## Lipids of Veillonella parvula cells grown with lactate, nitrate or both

Veillonella parvula is an anaerobic bacterium that ferments lactate and can reduce nitrate. Unusually for bacteria, its membranes contain plasmalogen phospholipids, which it makes without oxygen. Cells of strain SKV38, which carries an insertion in its xanthine dehydrogenase gene, were grown anaerobically in a rich medium with lactate, nitrate or both, then profiled by C8 reversed-phase LC-MS in positive mode.

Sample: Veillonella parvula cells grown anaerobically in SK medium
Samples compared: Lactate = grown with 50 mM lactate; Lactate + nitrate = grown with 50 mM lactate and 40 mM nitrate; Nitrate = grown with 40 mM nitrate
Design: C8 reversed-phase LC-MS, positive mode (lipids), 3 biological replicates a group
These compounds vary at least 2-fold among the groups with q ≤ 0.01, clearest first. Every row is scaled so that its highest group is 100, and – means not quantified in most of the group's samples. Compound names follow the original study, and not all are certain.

| Metabolite | Lactate | Lactate + nitrate | Nitrate |
| --- | --- | --- | --- |
| DG 38:2 | 5 | 59 | 100 |
| DG 36:1 | 21 | 100 | 44 |
| DG 35:2 | 25 | 41 | 100 |
| DG 36:2 | 25 | 76 | 100 |
| DG 30:0 | 74 | 100 | 32 |
| DG 34:3 | 34 | 100 | 70 |
| DG 35:1 | 35 | 100 | 86 |
| DG 34:1 | 40 | 100 | 39 |
| PE P-36:2 or PE O-36:3 | 36 | 47 | 100 |
| DG 32:0 | 61 | 100 | 40 |
| PE 36:1 | 37 | 100 | 60 |
| DG 32:1 | 71 | 100 | 41 |

Almost all the lipids that vary are diacylglycerols, and most are highest in cells given nitrate, with or without lactate. Two carry odd-numbered total chain lengths, consistent with the odd-chain fatty acids common in this genus. An ethanolamine lipid that may be a plasmalogen is also among the lipids that vary.